## Proteome of human embryonic stem cell-derived skeletal myotubes given testosterone, follistatin, a myokine cocktail or all three

Human embryonic stem cells of the GENEA016 line were differentiated into skeletal muscle cells with a monolayer protocol. The resulting myotubes were kept for 96 hours in myotube medium alone or with one of three additions: testosterone, follistatin, or a cocktail of creatine, IL-6, IL-4, BDNF and VEGF. A fourth group received all three together. Testosterone is an anabolic androgen, and follistatin binds and neutralizes myostatin and activin, which normally restrain muscle growth.

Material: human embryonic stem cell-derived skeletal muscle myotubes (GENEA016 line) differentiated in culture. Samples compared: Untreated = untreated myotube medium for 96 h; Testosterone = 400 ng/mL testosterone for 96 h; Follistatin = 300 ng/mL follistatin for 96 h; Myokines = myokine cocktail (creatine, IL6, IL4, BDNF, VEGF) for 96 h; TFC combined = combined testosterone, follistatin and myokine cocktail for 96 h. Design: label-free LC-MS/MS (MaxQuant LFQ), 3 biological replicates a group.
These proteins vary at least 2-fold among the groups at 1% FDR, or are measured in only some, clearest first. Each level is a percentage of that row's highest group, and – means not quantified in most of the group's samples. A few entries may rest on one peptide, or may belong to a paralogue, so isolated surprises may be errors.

MMP1 (Interstitial collagenase): Untreated = 42, Testosterone = 7, Follistatin = 77, Myokines = 10, TFC combined = 100; MYH7/MYH16 (Myosin-7): Untreated = 9, Testosterone = 21, Follistatin = 46, Myokines = 30, TFC combined = 100; C3 (Complement C3): Untreated = 10, Testosterone = 86, Follistatin = 66, Myokines = 73, TFC combined = 100; CAPN3 (Calpain-3): Untreated = 9, Testosterone = –, Follistatin = 41, Myokines = 31, TFC combined = 100; ACTN3 (Alpha-actinin-3): Untreated = 13, Testosterone = 27, Follistatin = 100, Myokines = 39, TFC combined = 100; MYH8 (Myosin-8): Untreated = 20, Testosterone = 30, Follistatin = 100, Myokines = 27, TFC combined = 66; PADI2 (Protein-arginine deiminase type-2): Untreated = –, Testosterone = –, Follistatin = 100, Myokines = 16, TFC combined = 74; CKMT2 (Creatine kinase S-type, mitochondrial): Untreated = 19, Testosterone = 37, Follistatin = 100, Myokines = 39, TFC combined = 93; NRAP (Nebulin-related-anchoring protein): Untreated = 15, Testosterone = 19, Follistatin = 100, Myokines = 22, TFC combined = 31; MYOM2 (Myomesin-2): Untreated = 21, Testosterone = 59, Follistatin = 100, Myokines = 41, TFC combined = 86; LDB3 (LIM domain-binding protein 3): Untreated = 28, Testosterone = 49, Follistatin = 100, Myokines = 37, TFC combined = 89; MYOM1 (Myomesin-1): Untreated = 25, Testosterone = 43, Follistatin = 100, Myokines = 40, TFC combined = 88; VCAN (Versican core protein): Untreated = 77, Testosterone = 23, Follistatin = 52, Myokines = 57, TFC combined = 100; MYOT (Myotilin): Untreated = 25, Testosterone = 69, Follistatin = 100, Myokines = 65, TFC combined = 90; MYOM3 (Myomesin-3): Untreated = 24, Testosterone = 54, Follistatin = 97, Myokines = 49, TFC combined = 100; ACTA1 (Actin, alpha skeletal muscle): Untreated = 15, Testosterone = 22, Follistatin = 100, Myokines = 20, TFC combined = 52; FBLN1 (Fibulin-1): Untreated = 50, Testosterone = 16, Follistatin = 51, Myokines = 29, TFC combined = 100; CKM (Creatine kinase M-type): Untreated = 27, Testosterone = 42, Follistatin = 100, Myokines = 38, TFC combined = 79.
MYBPC1 (Myosin-binding protein C, slow-type): Untreated = –, Testosterone = 27, Follistatin = 45, Myokines = 14, TFC combined = 100; MYL3 (Myosin light chain 3): Untreated = 17, Testosterone = 37, Follistatin = 100, Myokines = 28, TFC combined = 83; MYBPC2 (Myosin-binding protein C, fast-type): Untreated = 17, Testosterone = 35, Follistatin = 100, Myokines = 26, TFC combined = 74; MYL6B (Myosin light chain 6B): Untreated = 27, Testosterone = 42, Follistatin = 90, Myokines = 52, TFC combined = 100; CRYAB (Alpha-crystallin B chain): Untreated = 28, Testosterone = 32, Follistatin = 100, Myokines = 42, TFC combined = 88; MYL1 (Myosin light chain 1/3, skeletal muscle isoform): Untreated = 29, Testosterone = 63, Follistatin = 100, Myokines = 48, TFC combined = 86; TIMP1 (Metalloproteinase inhibitor 1): Untreated = 41, Testosterone = 24, Follistatin = 55, Myokines = 34, TFC combined = 100; CST3 (Cystatin-C): Untreated = 30, Testosterone = 19, Follistatin = 38, Myokines = 41, TFC combined = 100; SCUBE2/SCUBE1 (Signal peptide, CUB and EGF-like domain-containing protein 2): Untreated = –, Testosterone = –, Follistatin = –, Myokines = 17, TFC combined = 100; FHL1 (Four and a half LIM domains protein 1): Untreated = 26, Testosterone = 41, Follistatin = 100, Myokines = 37, TFC combined = 88; FEN1 (Flap endonuclease 1): Untreated = 87, Testosterone = 74, Follistatin = 74, Myokines = 100, TFC combined = 21; ALPK3 (Alpha-protein kinase 3): Untreated = 31, Testosterone = 60, Follistatin = 100, Myokines = 50, TFC combined = 90; ANKRD1 (Ankyrin repeat domain-containing protein 1): Untreated = 36, Testosterone = 38, Follistatin = 100, Myokines = 35, TFC combined = 75; MYL11 (Myosin regulatory light chain 11): Untreated = 28, Testosterone = 48, Follistatin = 100, Myokines = 52, TFC combined = 86; PVALB (Parvalbumin alpha): Untreated = 23, Testosterone = 51, Follistatin = 100, Myokines = 33, TFC combined = 68; CASQ2 (Calsequestrin-2): Untreated = 30, Testosterone = 51, Follistatin = 100, Myokines = 54, TFC combined = 95; IL6 (Interleukin-6): Untreated = –, Testosterone = –, Follistatin = –, Myokines = 20, TFC combined = 100; FN1 (Fibronectin): Untreated = 48, Testosterone = 35, Follistatin = 67, Myokines = 51, TFC combined = 100.
NQO1 (NAD(P)H dehydrogenase [quinone] 1): Untreated = 26, Testosterone = 39, Follistatin = 100, Myokines = 35, TFC combined = 73; C4A/C4B (Complement C4-A): Untreated = 33, Testosterone = 42, Follistatin = 74, Myokines = 48, TFC combined = 100; ATP1B4 (Protein ATP1B4): Untreated = –, Testosterone = 36, Follistatin = –, Myokines = 23, TFC combined = 100; NEB (Nebulin): Untreated = 34, Testosterone = 44, Follistatin = 100, Myokines = 45, TFC combined = 85; TNNT3 (Troponin T, fast skeletal muscle): Untreated = 40, Testosterone = 58, Follistatin = 100, Myokines = 41, TFC combined = 76; APOE (Apolipoprotein E): Untreated = 38, Testosterone = 47, Follistatin = 75, Myokines = 50, TFC combined = 100; TNC (Tenascin): Untreated = 90, Testosterone = 47, Follistatin = 34, Myokines = 100, TFC combined = 56; JCHAIN (Immunoglobulin J chain): Untreated = –, Testosterone = 25, Follistatin = 43, Myokines = 31, TFC combined = 100; TTN (Titin): Untreated = 41, Testosterone = 58, Follistatin = 100, Myokines = 49, TFC combined = 89; POLD1 (DNA polymerase delta catalytic subunit): Untreated = 100, Testosterone = 94, Follistatin = 29, Myokines = 81, TFC combined = 25; MYH3/MYH7B (Myosin-3): Untreated = 39, Testosterone = 61, Follistatin = 100, Myokines = 59, TFC combined = 87; SRL (Sarcalumenin): Untreated = 36, Testosterone = 66, Follistatin = 95, Myokines = 58, TFC combined = 100; ENO3 (Beta-enolase): Untreated = 36, Testosterone = 59, Follistatin = 100, Myokines = 44, TFC combined = 84; MYL4 (Myosin light chain 4): Untreated = 37, Testosterone = 47, Follistatin = 100, Myokines = 41, TFC combined = 78; ACTN2 (Alpha-actinin-2): Untreated = 42, Testosterone = 50, Follistatin = 100, Myokines = 45, TFC combined = 76; SRR (Serine racemase): Untreated = 75, Testosterone = 95, Follistatin = 36, Myokines = 100, TFC combined = 32; NDRG2 (Protein NDRG2): Untreated = 27, Testosterone = 32, Follistatin = 71, Myokines = 25, TFC combined = 100; KRT18 (Keratin, type I cytoskeletal 18): Untreated = 62, Testosterone = 62, Follistatin = 41, Myokines = 100, TFC combined = 51.
LAMA1/LAMA2 (Laminin subunit alpha-1): Untreated = 54, Testosterone = 39, Follistatin = 77, Myokines = 45, TFC combined = 100; CSRP3 (Cysteine and glycine-rich protein 3): Untreated = 32, Testosterone = 38, Follistatin = 70, Myokines = 53, TFC combined = 100; ARVCF (Splicing regulator ARVCF): Untreated = 37, Testosterone = 47, Follistatin = 95, Myokines = 70, TFC combined = 100; MYOZ2 (Myozenin-2): Untreated = 50, Testosterone = 58, Follistatin = 100, Myokines = 37, TFC combined = 73; APOBEC2 (C->U-editing enzyme APOBEC-2): Untreated = 37, Testosterone = 61, Follistatin = 100, Myokines = 54, TFC combined = 93; POSTN (Periostin): Untreated = –, Testosterone = –, Follistatin = 23, Myokines = 100, TFC combined = 74; XIRP1 (Xin actin-binding repeat-containing protein 1): Untreated = 46, Testosterone = 55, Follistatin = 100, Myokines = 52, TFC combined = 80; HRC (Sarcoplasmic reticulum histidine-rich calcium-binding protein): Untreated = 34, Testosterone = 53, Follistatin = 88, Myokines = 48, TFC combined = 100; DPYSL5 (Dihydropyrimidinase-related protein 5): Untreated = 41, Testosterone = 74, Follistatin = 99, Myokines = 72, TFC combined = 100; PROCR (Endothelial protein C receptor): Untreated = 100, Testosterone = 68, Follistatin = 33, Myokines = 89, TFC combined = 48; ADGRG1 (Adhesion G-protein coupled receptor G1): Untreated = 89, Testosterone = 43, Follistatin = 100, Myokines = 29, TFC combined = 39; KRT8/KRT84 (Keratin, type II cytoskeletal 8): Untreated = 67, Testosterone = 56, Follistatin = 36, Myokines = 100, TFC combined = 49; SULF2 (Extracellular sulfatase Sulf-2): Untreated = 100, Testosterone = 50, Follistatin = 32, Myokines = 89, TFC combined = 39; HTRA1 (Serine protease HTRA1): Untreated = 100, Testosterone = 90, Follistatin = 44, Myokines = 84, TFC combined = 42; OBSCN (Obscurin): Untreated = 43, Testosterone = 60, Follistatin = 100, Myokines = 57, TFC combined = 98; FTL (Ferritin light chain): Untreated = 47, Testosterone = 94, Follistatin = 36, Myokines = 100, TFC combined = 41; LOXL4 (Lysyl oxidase homolog 4): Untreated = 34, Testosterone = 35, Follistatin = 53, Myokines = 39, TFC combined = 100; ITPR1 (Inositol 1,4,5-trisphosphate-gated calcium channel ITPR1): Untreated = 53, Testosterone = 54, Follistatin = 42, Myokines = 100, TFC combined = 85.
SERPINB2 (Plasminogen activator inhibitor 2): Untreated = 100, Testosterone = 42, Follistatin = 46, Myokines = 51, TFC combined = 45; TPM1 (Tropomyosin alpha-1 chain): Untreated = 26, Testosterone = 38, Follistatin = 100, Myokines = 32, TFC combined = 55; TNFRSF21 (Tumor necrosis factor receptor superfamily member 21): Untreated = 21, Testosterone = –, Follistatin = 62, Myokines = 100, TFC combined = 93; TGFBI (Transforming growth factor-beta-induced protein ig-h3): Untreated = 100, Testosterone = 61, Follistatin = 30, Myokines = 85, TFC combined = 64; BANF1 (Barrier-to-autointegration factor): Untreated = 98, Testosterone = 89, Follistatin = 55, Myokines = 100, TFC combined = 31; COL5A2 (Collagen alpha-2(V) chain): Untreated = 87, Testosterone = 99, Follistatin = 31, Myokines = 100, TFC combined = 40; CHI3L1 (Chitinase-3-like protein 1): Untreated = 39, Testosterone = 50, Follistatin = 54, Myokines = 100, TFC combined = 82; LMOD2 (Leiomodin-2): Untreated = 26, Testosterone = 27, Follistatin = 87, Myokines = 28, TFC combined = 100; KLHL40 (Kelch-like protein 40): Untreated = 39, Testosterone = 46, Follistatin = 90, Myokines = 51, TFC combined = 100; RYR1/RYR2/RYR3 (Ryanodine receptor 1): Untreated = 44, Testosterone = 77, Follistatin = 100, Myokines = 60, TFC combined = 87; PLTP (Phospholipid transfer protein): Untreated = 35, Testosterone = 45, Follistatin = 85, Myokines = 41, TFC combined = 100; PYGM (Glycogen phosphorylase, muscle form): Untreated = 34, Testosterone = 41, Follistatin = 100, Myokines = 35, TFC combined = 97; RBM3 (RNA-binding protein 3): Untreated = 100, Testosterone = 98, Follistatin = 55, Myokines = 76, TFC combined = 42; MPC2 (Mitochondrial pyruvate carrier 2): Untreated = 34, Testosterone = 43, Follistatin = 84, Myokines = 72, TFC combined = 100; MYBPH (Myosin-binding protein H): Untreated = 48, Testosterone = 52, Follistatin = 100, Myokines = 46, TFC combined = 93; TEP1 (Telomerase protein component 1): Untreated = 44, Testosterone = 45, Follistatin = 87, Myokines = 46, TFC combined = 100; COL6A1 (Collagen alpha-1(VI) chain): Untreated = 55, Testosterone = 48, Follistatin = 58, Myokines = 86, TFC combined = 100; SYNPO2 (Synaptopodin-2): Untreated = 44, Testosterone = 49, Follistatin = 100, Myokines = 47, TFC combined = 78.
ATP8A1 (Phospholipid-transporting ATPase IA): Untreated = 35, Testosterone = 74, Follistatin = 95, Myokines = 79, TFC combined = 100; UPP1 (Uridine phosphorylase 1): Untreated = 66, Testosterone = 95, Follistatin = 32, Myokines = 100, TFC combined = 31; EEF1A2 (Elongation factor 1-alpha 2): Untreated = 33, Testosterone = 51, Follistatin = 100, Myokines = 44, TFC combined = 75; TMEM38A (Trimeric intracellular cation channel type A): Untreated = 35, Testosterone = 46, Follistatin = 100, Myokines = 46, TFC combined = 99; ITGA2 (Integrin alpha-2): Untreated = 100, Testosterone = 54, Follistatin = 51, Myokines = 56, TFC combined = 42; COL1A1 (Collagen alpha-1(I) chain): Untreated = 100, Testosterone = 84, Follistatin = 39, Myokines = 89, TFC combined = 51; ALCAM (CD166 antigen): Untreated = 49, Testosterone = 100, Follistatin = 47, Myokines = 76, TFC combined = 22; CHD1L (Chromodomain-helicase-DNA-binding protein 1-like): Untreated = 100, Testosterone = 80, Follistatin = 30, Myokines = 64, TFC combined = 42; LMO7 (LIM domain only protein 7): Untreated = 47, Testosterone = 61, Follistatin = 100, Myokines = 46, TFC combined = 74; PGM5 (Phosphoglucomutase-like protein 5): Untreated = 44, Testosterone = 59, Follistatin = 100, Myokines = 63, TFC combined = 82; TRIM55 (Tripartite motif-containing protein 55): Untreated = 44, Testosterone = 56, Follistatin = 100, Myokines = 42, TFC combined = 63; BCAM (Basal cell adhesion molecule): Untreated = 49, Testosterone = 37, Follistatin = 100, Myokines = 37, TFC combined = 66; PNP (Purine nucleoside phosphorylase): Untreated = 100, Testosterone = 88, Follistatin = 51, Myokines = 78, TFC combined = 46; MCM7 (DNA replication licensing factor MCM7): Untreated = 98, Testosterone = 98, Follistatin = 50, Myokines = 100, TFC combined = 46; TXNIP (Thioredoxin-interacting protein): Untreated = 100, Testosterone = 79, Follistatin = 46, Myokines = 73, TFC combined = 48; SPON2 (Spondin-2): Untreated = 45, Testosterone = 44, Follistatin = 77, Myokines = 41, TFC combined = 100; CDC42EP3 (Cdc42 effector protein 3): Untreated = 63, Testosterone = 63, Follistatin = 100, Myokines = 33, TFC combined = 58; SPTB (Spectrin beta chain, erythrocytic): Untreated = –, Testosterone = 58, Follistatin = 80, Myokines = 37, TFC combined = 100.
COL19A1 (Collagen alpha-1(XIX) chain): Untreated = 36, Testosterone = 46, Follistatin = 100, Myokines = 37, TFC combined = 59; CES1 (Liver carboxylesterase 1): Untreated = 69, Testosterone = 56, Follistatin = 95, Myokines = 47, TFC combined = 100; SPARC (SPARC): Untreated = 56, Testosterone = 41, Follistatin = 61, Myokines = 52, TFC combined = 100; TRIM54/TRIM63 (Tripartite motif-containing protein 54): Untreated = 30, Testosterone = 46, Follistatin = 100, Myokines = 41, TFC combined = –; MYPN (Myopalladin): Untreated = 49, Testosterone = 58, Follistatin = 100, Myokines = 49, TFC combined = 75; ACP5 (Tartrate-resistant acid phosphatase type 5): Untreated = 91, Testosterone = 65, Follistatin = 47, Myokines = 100, TFC combined = 62; SETD7 (Histone-lysine N-methyltransferase SETD7): Untreated = 51, Testosterone = 51, Follistatin = 100, Myokines = 41, TFC combined = 71; ACADM (Medium-chain specific acyl-CoA dehydrogenase, mitochondrial): Untreated = 39, Testosterone = 51, Follistatin = 93, Myokines = 49, TFC combined = 100; SRRM1 (Serine/arginine repetitive matrix protein 1): Untreated = 100, Testosterone = 73, Follistatin = 51, Myokines = 58, TFC combined = 42; ATP2A1 (Sarcoplasmic/endoplasmic reticulum calcium ATPase 1): Untreated = –, Testosterone = –, Follistatin = 36, Myokines = –, TFC combined = 100; SH3KBP1 (SH3 domain-containing kinase-binding protein 1): Untreated = 47, Testosterone = 77, Follistatin = 100, Myokines = 59, TFC combined = 92; ALOX15 (Polyunsaturated fatty acid lipoxygenase ALOX15): Untreated = –, Testosterone = –, Follistatin = –, Myokines = 43, TFC combined = 100; COL6A3 (Collagen alpha-3(VI) chain): Untreated = 36, Testosterone = 57, Follistatin = 56, Myokines = 100, TFC combined = 91; TRIM72 (Tripartite motif-containing protein 72): Untreated = 40, Testosterone = 62, Follistatin = 100, Myokines = 46, TFC combined = 84; CLSTN1 (Calsyntenin-1): Untreated = –, Testosterone = 39, Follistatin = 64, Myokines = 52, TFC combined = 100; FHIP2B (FHF complex subunit HOOK-interacting protein 2B): Untreated = 100, Testosterone = 50, Follistatin = 36, Myokines = 58, TFC combined = 30; BIN1 (Myc box-dependent-interacting protein 1): Untreated = 57, Testosterone = 67, Follistatin = 100, Myokines = 48, TFC combined = 85; UBR5 (E3 ubiquitin-protein ligase UBR5): Untreated = 100, Testosterone = 71, Follistatin = 54, Myokines = 78, TFC combined = 31.
OBSL1 (Obscurin-like protein 1): Untreated = 43, Testosterone = 80, Follistatin = 94, Myokines = 83, TFC combined = 100; IGSF1 (Immunoglobulin superfamily member 1): Untreated = –, Testosterone = 70, Follistatin = 43, Myokines = 100, TFC combined = 49; SEC11B (Putative signal peptidase complex catalytic subunit SEC11B): Untreated = 47, Testosterone = 46, Follistatin = 90, Myokines = 52, TFC combined = 100; CPA4 (Carboxypeptidase A4): Untreated = 58, Testosterone = 67, Follistatin = 44, Myokines = 100, TFC combined = 68; EIF3K (Eukaryotic translation initiation factor 3 subunit K): Untreated = 53, Testosterone = 37, Follistatin = 96, Myokines = 49, TFC combined = 100; DDB2 (DNA damage-binding protein 2): Untreated = 100, Testosterone = 41, Follistatin = 36, Myokines = 52, TFC combined = 49; CPXM1 (Probable carboxypeptidase X1): Untreated = 41, Testosterone = 59, Follistatin = 63, Myokines = 100, TFC combined = 82; TMT1A (Thiol S-methyltransferase TMT1A): Untreated = 33, Testosterone = 37, Follistatin = 70, Myokines = 54, TFC combined = 100; MLPH (Melanophilin): Untreated = 93, Testosterone = 51, Follistatin = 35, Myokines = 100, TFC combined = 49; TRA2A (Transformer-2 protein homolog alpha): Untreated = 100, Testosterone = 83, Follistatin = 72, Myokines = 86, TFC combined = 45; TSPO (Translocator protein): Untreated = 44, Testosterone = 37, Follistatin = 79, Myokines = 59, TFC combined = 100; PDK1 ([Pyruvate dehydrogenase (acetyl-transferring)] kinase isozyme 1, mitochondrial): Untreated = 81, Testosterone = 100, Follistatin = 55, Myokines = 87, TFC combined = 44; IGFBP2 (Insulin-like growth factor-binding protein 2): Untreated = –, Testosterone = –, Follistatin = –, Myokines = 34, TFC combined = 100; CYGB (Cytoglobin): Untreated = 83, Testosterone = 67, Follistatin = 45, Myokines = 100, TFC combined = 68; PYCR1 (Pyrroline-5-carboxylate reductase 1, mitochondrial): Untreated = 49, Testosterone = 75, Follistatin = 100, Myokines = 72, TFC combined = 84; SERPINF1 (Pigment epithelium-derived factor): Untreated = 40, Testosterone = 51, Follistatin = 64, Myokines = 50, TFC combined = 100; RRAD (GTP-binding protein RAD): Untreated = 39, Testosterone = 44, Follistatin = 73, Myokines = 43, TFC combined = 100; ABCA1/ABCA7 (Phospholipid-transporting ATPase ABCA1): Untreated = 68, Testosterone = 100, Follistatin = 42, Myokines = 55, TFC combined = 45.
NMES1 (Normal mucosa of esophagus-specific gene 1 protein): Untreated = 100, Testosterone = 85, Follistatin = 44, Myokines = 85, TFC combined = 52; CAND2 (Cullin-associated NEDD8-dissociated protein 2): Untreated = 43, Testosterone = 58, Follistatin = 100, Myokines = 59, TFC combined = 68; CRIP2 (Cysteine-rich protein 2): Untreated = 35, Testosterone = 41, Follistatin = 100, Myokines = 38, TFC combined = 66; SARDH (Sarcosine dehydrogenase, mitochondrial): Untreated = 45, Testosterone = 71, Follistatin = 100, Myokines = 75, TFC combined = 70; SORBS1 (Sorbin and SH3 domain-containing protein 1): Untreated = 47, Testosterone = 67, Follistatin = 100, Myokines = 48, TFC combined = 91; SLC2A1 (Solute carrier family 2, facilitated glucose transporter member 1): Untreated = 100, Testosterone = 94, Follistatin = 54, Myokines = 54, TFC combined = 40; SLC5A3 (Sodium/myo-inositol cotransporter): Untreated = 36, Testosterone = 74, Follistatin = –, Myokines = 94, TFC combined = 100; MCM4 (DNA replication licensing factor MCM4): Untreated = 98, Testosterone = 90, Follistatin = 55, Myokines = 100, TFC combined = 50; GDF15 (Growth/differentiation factor 15): Untreated = 100, Testosterone = 53, Follistatin = 43, Myokines = –, TFC combined = 64; ZFP36L1 (mRNA decay activator protein ZFP36L1): Untreated = 100, Testosterone = 59, Follistatin = 51, Myokines = 50, TFC combined = 55; FREM2 (FRAS1-related extracellular matrix protein 2): Untreated = 50, Testosterone = 100, Follistatin = 76, Myokines = 61, TFC combined = 81; SRSF9 (Serine/arginine-rich splicing factor 9): Untreated = 100, Testosterone = 70, Follistatin = 38, Myokines = 63, TFC combined = 46; FBN1 (Fibrillin-1): Untreated = 99, Testosterone = 47, Follistatin = 80, Myokines = 58, TFC combined = 100; CARNS1 (Carnosine synthase 1): Untreated = 44, Testosterone = 59, Follistatin = 100, Myokines = 72, TFC combined = 96; EIF2AK4 (eIF-2-alpha kinase GCN2): Untreated = 40, Testosterone = 43, Follistatin = 100, Myokines = 54, TFC combined = 99; MAP1LC3C (Microtubule-associated protein 1 light chain 3 gamma): Untreated = 73, Testosterone = 76, Follistatin = 100, Myokines = 53, TFC combined = 43; FSTL1 (Follistatin-related protein 1): Untreated = 62, Testosterone = 42, Follistatin = 74, Myokines = 44, TFC combined = 100; PDLIM3 (PDZ and LIM domain protein 3): Untreated = 72, Testosterone = 89, Follistatin = 100, Myokines = 49, TFC combined = 64.
DES/NEFM/NEFH (Desmin): Untreated = 50, Testosterone = 79, Follistatin = 100, Myokines = 77, TFC combined = 74; FADS3 (Fatty acid desaturase 3): Untreated = 46, Testosterone = 55, Follistatin = 100, Myokines = 71, TFC combined = 87; ANK3 (Ankyrin-3): Untreated = 46, Testosterone = 46, Follistatin = 100, Myokines = 46, TFC combined = 79; LRRC17 (Leucine-rich repeat-containing protein 17): Untreated = 100, Testosterone = 64, Follistatin = 45, Myokines = 50, TFC combined = 51; RANBP6 (Ran-binding protein 6): Untreated = 46, Testosterone = 61, Follistatin = 100, Myokines = 54, TFC combined = 61; PRUNE2 (Protein prune homolog 2): Untreated = 47, Testosterone = 42, Follistatin = 100, Myokines = 46, TFC combined = 63; PNN (Pinin): Untreated = 100, Testosterone = 76, Follistatin = 48, Myokines = 83, TFC combined = 55; TNFAIP2 (Tumor necrosis factor alpha-induced protein 2): Untreated = 49, Testosterone = 72, Follistatin = 100, Myokines = 59, TFC combined = 83; SMPX (Small muscular protein): Untreated = 49, Testosterone = 64, Follistatin = 97, Myokines = 55, TFC combined = 100; PPM1E (Protein phosphatase 1E): Untreated = 44, Testosterone = 75, Follistatin = 100, Myokines = 48, TFC combined = 98; TUBA8 (Tubulin alpha-8 chain): Untreated = 44, Testosterone = 48, Follistatin = 89, Myokines = 53, TFC combined = 100; PLCL1/PLCL2 (Inactive phospholipase C-like protein 1): Untreated = 48, Testosterone = 71, Follistatin = 100, Myokines = 50, TFC combined = 64; TPBG (Trophoblast glycoprotein): Untreated = 100, Testosterone = 66, Follistatin = 57, Myokines = 63, TFC combined = 45; CD2AP (CD2-associated protein): Untreated = 100, Testosterone = 78, Follistatin = 49, Myokines = 79, TFC combined = 65; BCS1L (Mitochondrial chaperone BCS1): Untreated = 46, Testosterone = 59, Follistatin = 100, Myokines = 62, TFC combined = 89; NCAPD2/FKBP4 (Condensin complex subunit 1): Untreated = 100, Testosterone = 78, Follistatin = 53, Myokines = 74, TFC combined = 46; SRPX2 (Sushi repeat-containing protein SRPX2): Untreated = 100, Testosterone = 47, Follistatin = 58, Myokines = 54, TFC combined = 57; RBPMS (RNA-binding protein with multiple splicing): Untreated = 77, Testosterone = 98, Follistatin = 49, Myokines = 100, TFC combined = 88.
OAS3 (2'-5'-oligoadenylate synthase 3): Untreated = 100, Testosterone = 72, Follistatin = 47, Myokines = 80, TFC combined = 57; MYO18B (Unconventional myosin-XVIIIb): Untreated = 58, Testosterone = 66, Follistatin = 88, Myokines = 48, TFC combined = 100; HDGFL2 (Hepatoma-derived growth factor-related protein 2): Untreated = 100, Testosterone = 52, Follistatin = 55, Myokines = 68, TFC combined = 48.

Sarcomeric and muscle-energy proteins are generally lowest in untreated myotubes and highest with follistatin alone or the combined treatment. These include perinatal and slow myosins, myomesins, skeletal alpha-actin, calpain-3 and the muscle and mitochondrial creatine kinases. Several secreted or matrix proteins such as interstitial collagenase, versican, fibulin-1 and TIMP1 are highest with the combined treatment. The three replicates per group are separate differentiation batches of a single cell line, not different individuals.